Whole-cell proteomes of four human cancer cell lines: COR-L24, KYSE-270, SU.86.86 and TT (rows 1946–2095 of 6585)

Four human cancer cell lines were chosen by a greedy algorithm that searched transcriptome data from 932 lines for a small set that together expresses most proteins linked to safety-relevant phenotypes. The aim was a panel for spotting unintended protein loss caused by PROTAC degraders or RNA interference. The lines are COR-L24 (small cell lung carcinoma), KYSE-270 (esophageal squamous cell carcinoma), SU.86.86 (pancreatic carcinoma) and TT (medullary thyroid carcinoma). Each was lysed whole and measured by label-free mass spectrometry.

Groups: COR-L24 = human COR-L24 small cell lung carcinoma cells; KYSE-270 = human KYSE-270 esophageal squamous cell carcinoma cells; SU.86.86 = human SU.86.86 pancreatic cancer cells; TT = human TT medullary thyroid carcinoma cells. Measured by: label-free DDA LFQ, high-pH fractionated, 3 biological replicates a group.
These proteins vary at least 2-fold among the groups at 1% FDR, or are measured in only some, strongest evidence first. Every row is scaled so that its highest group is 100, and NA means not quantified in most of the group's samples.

| gene | protein name | COR-L24 | KYSE-270 | SU.86.86 | TT |
| --- | --- | --- | --- | --- | --- |
| SNPH | Syntaphilin | 11 | 7 | 9 | 100 |
| CASP1 | Caspase-1 | NA | 100 | 10 | NA |
| CST3 | Cystatin-C | 19 | 21 | 21 | 100 |
| FHIP2B | FHF complex subunit HOOK-interacting protein 2B | 100 | 49 | 10 | 38 |
| TIMM8A | Mitochondrial import inner membrane translocase subunit Tim8 A | 13 | 100 | 8 | 10 |
| WDCP | WD repeat and coiled-coil-containing protein | 100 | 24 | 3 | NA |
| SPINT1 | Kunitz-type protease inhibitor 1 | 24 | 24 | 100 | 92 |
| HSD17B8 | (3R)-3-hydroxyacyl-CoA dehydrogenase | 18 | 100 | 50 | 66 |
| SH3TC1 | SH3 domain and tetratricopeptide repeat-containing protein 1 | NA | 13 | NA | 100 |
| MST1R | Macrophage-stimulating protein receptor | NA | 47 | 100 | 9 |
| CCDC25 | Coiled-coil domain-containing protein 25 | 100 | 46 | 13 | 39 |
| MPC2 | Mitochondrial pyruvate carrier 2 | 27 | 19 | 13 | 100 |
| BDH1 | D-beta-hydroxybutyrate dehydrogenase, mitochondrial | 30 | 100 | 79 | 18 |
| CTPS2 | CTP synthase 2 | 100 | 22 | 19 | 28 |
| CNDP2 | Cytosolic non-specific dipeptidase | 42 | 21 | 23 | 100 |
| PMPCB | Mitochondrial-processing peptidase subunit beta | 21 | 100 | 50 | 23 |
| SEC61G | Protein transport protein Sec61 subunit gamma | 10 | 100 | 33 | 14 |
| LLPH | Protein LLP homolog | 15 | 100 | 56 | 39 |
| DNPH1 | 5-hydroxymethyl-dUMP N-hydrolase | 67 | 14 | 43 | 100 |
| NPC2 | NPC intracellular cholesterol transporter 2 | 20 | 100 | 84 | 41 |
| SCO1 | Protein SCO1 homolog, mitochondrial | 18 | 100 | 58 | 38 |
| ATAD5 | ATPase family AAA domain-containing protein 5 | 38 | 100 | 13 | 8 |
| STK4 | Serine/threonine-protein kinase 4 | 100 | 47 | 16 | 35 |
| ZNF462 | Zinc finger protein 462 | 100 | 81 | 51 | 12 |
| ARL6 | ADP-ribosylation factor-like protein 6 | 100 | 27 | 11 | 22 |
| BAX | Apoptosis regulator BAX | 98 | 24 | 23 | 100 |
| TTF1 | Transcription termination factor 1 | 8 | 100 | 15 | NA |
| SCAF11 | Protein SCAF11 | 18 | 100 | 58 | 57 |
| DHX36 | ATP-dependent DNA/RNA helicase DHX36 | 44 | 100 | 47 | 21 |
| ZNF48 | Zinc finger protein 48 | 27 | 100 | 5 | 40 |
| NISCH | Nischarin | 100 | 6 | 5 | 6 |
| CYRIB | CYFIP-related Rac1 interactor B | 61 | 19 | 20 | 100 |
| STRN4 | Striatin-4 | 100 | 19 | 38 | 89 |
| GLOD4 | Glyoxalase domain-containing protein 4 | 100 | 22 | 20 | 75 |
| SYVN1 | E3 ubiquitin-protein ligase synoviolin | 16 | 22 | 40 | 100 |
| TFAP4 | Transcription factor AP-4 | 6 | 100 | 35 | 5 |
| CCDC88A | Girdin | 100 | 8 | 6 | 78 |
| NPDC1 | Neural proliferation differentiation and control protein 1 | 51 | 15 | 4 | 100 |
| UHRF2 | E3 ubiquitin-protein ligase UHRF2 | 14 | 42 | 100 | 20 |
| NCOA3 | Nuclear receptor coactivator 3 | 65 | 100 | 77 | 8 |
| CLIC1 | Chloride intracellular channel protein 1 | 24 | 24 | 54 | 100 |
| CRTAP | Cartilage-associated protein | 24 | 100 | 23 | 25 |
| JADE2 | E3 ubiquitin-protein ligase Jade-2 | NA | 100 | 9 | 3 |
| RPF2 | Ribosome production factor 2 homolog | 18 | 100 | 82 | 36 |
| SLC25A24 | Mitochondrial adenyl nucleotide antiporter SLC25A24 | 21 | NA | 100 | 39 |
| LMF2 | Lipase maturation factor 2 | 15 | 25 | 100 | 48 |
| PCYOX1 | Prenylcysteine oxidase 1 | 20 | 53 | 40 | 100 |
| MCAM | Cell surface glycoprotein MUC18 | 63 | 100 | 19 | 23 |
| AKAIN1 | A-kinase anchor protein inhibitor 1 | 100 | NA | NA | 6 |
| DTYMK | Thymidylate kinase | 100 | 24 | 64 | 87 |
| TTPAL | Alpha-tocopherol transfer protein-like | 100 | 46 | 10 | 11 |
| NOMO1 | BOS complex subunit NOMO1 | 10 | 17 | 19 | 100 |
| CEPT1 | Choline/ethanolaminephosphotransferase 1 | 12 | 100 | 68 | 23 |
| LPIN3 | Phosphatidate phosphatase LPIN3 | NA | 100 | 6 | NA |
| TRIOBP | TRIO and F-actin-binding protein | 63 | 25 | 100 | 19 |
| PDSS1 | All trans-polyprenyl-diphosphate synthase PDSS1 | NA | 100 | 32 | 11 |
| UNC45A | Protein unc-45 homolog A | 24 | 100 | 28 | 24 |
| OLFM2 | Noelin-2 | NA | 8 | NA | 100 |
| SLC37A4 | Glucose-6-phosphate exchanger SLC37A4 | 14 | 13 | 42 | 100 |
| STRIP2 | Striatin-interacting protein 2 | 100 | NA | 3 | NA |
| GCA | Grancalcin | 100 | 23 | 15 | 50 |
| RABGEF1 | Rab5 GDP/GTP exchange factor | 100 | 17 | 12 | 33 |
| CCDC86 | Coiled-coil domain-containing protein 86 | 23 | 92 | 90 | 100 |
| WDR18 | WD repeat-containing protein 18 | 27 | 100 | 71 | 25 |
| ACTMAP | Actin maturation protease | 100 | NA | 22 | 7 |
| NEDD4L | E3 ubiquitin-protein ligase NEDD4-like | 100 | 19 | 14 | 52 |
| PPP1R9B | Neurabin-2 | 25 | 12 | 73 | 100 |
| UHRF1 | E3 ubiquitin-protein ligase UHRF1 | 42 | 100 | 51 | 22 |
| TRAPPC2B/TRAPPC2 | Trafficking protein particle complex subunit 2B | 64 | 22 | 9 | 100 |
| CEBPB | CCAAT/enhancer-binding protein beta | 16 | 29 | 100 | NA |
| FSD1 | Fibronectin type III and SPRY domain-containing protein 1 | 100 | 15 | NA | NA |
| RAC3 | Ras-related C3 botulinum toxin substrate 3 | 100 | 41 | 11 | 26 |
| TPD52L1 | Tumor protein D53 | NA | 100 | 70 | 11 |
| KPNA4 | Importin subunit alpha-3 | 36 | 100 | 79 | 15 |
| FAF1 | FAS-associated factor 1 | 100 | 21 | 20 | 93 |
| UNC93B1 | Protein unc-93 homolog B1 | NA | 11 | 100 | 2 |
| COX11 | Cytochrome c oxidase assembly protein COX11, mitochondrial | NA | 100 | 7 | 7 |
| SCAF4 | SR-related and CTD-associated factor 4 | 100 | 84 | 66 | 18 |
| ERGIC1 | Endoplasmic reticulum-Golgi intermediate compartment protein 1 | 20 | 54 | 38 | 100 |
| CIRBP | Cold-inducible RNA-binding protein | 73 | 35 | 24 | 100 |
| RAD23A | UV excision repair protein RAD23 homolog A | 76 | 25 | 17 | 100 |
| LHPP | Phospholysine phosphohistidine inorganic pyrophosphate phosphatase | 100 | 9 | 20 | 70 |
| ERGIC3 | Endoplasmic reticulum-Golgi intermediate compartment protein 3 | 15 | 39 | 100 | 54 |
| IFNAR1 | Interferon alpha/beta receptor 1 | 100 | NA | NA | 8 |
| KNL1 | Outer kinetochore KNL1 complex subunit KNL1 | 66 | 100 | 75 | 12 |
| PRKAG1 | 5'-AMP-activated protein kinase subunit gamma-1 | 61 | 27 | 18 | 100 |
| ANXA7 | Annexin A7 | 49 | 33 | 20 | 100 |
| VPS35L | VPS35 endosomal protein-sorting factor-like | 12 | 45 | 74 | 100 |
| APP | Amyloid-beta precursor protein | 100 | 22 | 48 | 68 |
| HOMER1 | Homer protein homolog 1 | 100 | 11 | 26 | 19 |
| ARAF | Serine/threonine-protein kinase A-Raf | 51 | 43 | 6 | 100 |
| LRP6 | Low-density lipoprotein receptor-related protein 6 | 85 | 100 | 12 | 79 |
| MRPL1 | Large ribosomal subunit protein uL1m | 21 | 73 | 100 | 62 |
| ECHDC3 | Enoyl-CoA hydratase domain-containing protein 3, mitochondrial | 16 | NA | 100 | 35 |
| SDC4 | Syndecan-4 | 99 | 42 | 100 | 16 |
| C2CD4C | C2 calcium-dependent domain-containing protein 4C | 5 | NA | NA | 100 |
| ZDBF2 | DBF4-type zinc finger-containing protein 2 | 100 | 5 | 5 | NA |
| CDH1 | Cadherin-1 | 18 | 38 | 100 | 23 |
| KIF2C | Kinesin-like protein KIF2C | 72 | 100 | 77 | 19 |
| ZFHX3 | Zinc finger homeobox protein 3 | 12 | 16 | 22 | 100 |
| FASTKD3 | FAST kinase domain-containing protein 3, mitochondrial | 16 | 100 | 13 | 5 |
| TOM1 | Target of Myb1 membrane trafficking protein | 100 | 20 | 65 | 64 |
| CORO2B | Coronin-2B | 100 | NA | 6 | 5 |
| BCAP31 | B-cell receptor-associated protein 31 | 43 | 100 | 97 | 15 |
| UXS1 | UDP-glucuronic acid decarboxylase 1 | 30 | 23 | 100 | 18 |
| SNTB2 | Beta-2-syntrophin | 22 | 86 | 100 | 23 |
| LSM1 | U6 snRNA-associated Sm-like protein LSm1 | 100 | 63 | 14 | 19 |
| GGACT | Gamma-glutamylaminecyclotransferase | 5 | NA | NA | 100 |
| MPG | DNA-3-methyladenine glycosylase | 19 | 96 | 100 | 80 |
| PPME1 | Protein phosphatase methylesterase 1 | 92 | 44 | 24 | 100 |
| GCSH | Glycine cleavage system H protein, mitochondrial | 13 | 100 | 86 | 20 |
| SORBS3 | Vinexin | 100 | 55 | 24 | 12 |
| HIP1 | Huntingtin-interacting protein 1 | 100 | 35 | 33 | 23 |
| IGFBP5 | Insulin-like growth factor-binding protein 5 | 100 | 34 | 14 | 9 |
| ZNRF2 | E3 ubiquitin-protein ligase ZNRF2 | 100 | 10 | 14 | 22 |
| UQCRC2 | Cytochrome b-c1 complex subunit 2, mitochondrial | 25 | 82 | 78 | 100 |
| PSMD10 | 26S proteasome non-ATPase regulatory subunit 10 | 100 | 55 | 17 | 56 |
| SEZ6L | Seizure 6-like protein | 100 | NA | NA | 5 |
| RALBP1 | RalA-binding protein 1 | 100 | 19 | 8 | 33 |
| AKR7A2 | Aflatoxin B1 aldehyde reductase member 2 | 57 | 20 | 30 | 100 |
| CAPG | Macrophage-capping protein | 100 | 22 | 20 | NA |
| LMTK2 | Serine/threonine-protein kinase LMTK2 | 100 | 11 | 84 | 46 |
| TMEM185B | Transmembrane protein 185B | 100 | 14 | 11 | 12 |
| NPC1 | NPC intracellular cholesterol transporter 1 | 100 | 82 | 86 | 23 |
| AP1S3 | AP-1 complex subunit sigma-3 | 29 | 12 | 100 | 23 |
| KAT6A | Histone acetyltransferase KAT6A | 41 | 100 | 48 | 5 |
| UBA1 | Ubiquitin-like modifier-activating enzyme 1 | 100 | 44 | 25 | 49 |
| LZTFL1 | Leucine zipper transcription factor-like protein 1 | 100 | 26 | NA | 20 |
| TNKS1BP1 | 182 kDa tankyrase-1-binding protein | 40 | 26 | 88 | 100 |
| ABT1 | Activator of basal transcription 1 | 20 | 100 | 66 | 36 |
| PCOLCE2 | Procollagen C-endopeptidase enhancer 2 | 100 | 8 | NA | NA |
| SENP8 | Sentrin-specific protease 8 | 100 | 2 | NA | 43 |
| UBE4B | Ubiquitin conjugation factor E4 B | 41 | 100 | 28 | 19 |
| ZBTB9 | Zinc finger and BTB domain-containing protein 9 | 9 | 100 | 22 | NA |
| AP1G2 | AP-1 complex subunit gamma-like 2 | 100 | 20 | 38 | 45 |
| SMYD2 | N-lysine methyltransferase SMYD2 | 100 | 19 | 8 | 30 |
| PHPT1 | 14 kDa phosphohistidine phosphatase | 48 | 15 | 18 | 100 |
| USP13 | Ubiquitin carboxyl-terminal hydrolase 13 | 100 | 56 | 77 | 14 |
| VAT1 | Synaptic vesicle membrane protein VAT-1 homolog | 55 | 44 | 19 | 100 |
| NEMP1 | Nuclear envelope integral membrane protein 1 | 12 | 100 | 70 | 30 |
| PTPN1 | Tyrosine-protein phosphatase non-receptor type 1 | 22 | 70 | 100 | 23 |
| HS6ST2 | Heparan-sulfate 6-O-sulfotransferase 2 | 100 | 77 | 14 | NA |
| PSMF1 | Proteasome inhibitor PI31 subunit | 100 | 23 | 17 | 37 |
| TMBIM6 | Bax inhibitor 1 | 11 | 100 | 40 | 47 |
| PLD2 | Phospholipase D2 | 10 | 100 | 18 | 6 |
| SFT2D1 | Vesicle transport protein SFT2A | 6 | 100 | 49 | NA |
| NDUFB11 | NADH dehydrogenase [ubiquinone] 1 beta subcomplex subunit 11, mitochondrial | 19 | 67 | 54 | 100 |
| RGS17 | Regulator of G-protein signaling 17 | NA | 8 | 100 | NA |
| RGS19 | Regulator of G-protein signaling 19 | 97 | 100 | 41 | 12 |
| TWSG1 | Twisted gastrulation protein homolog 1 | 12 | 100 | 63 | 15 |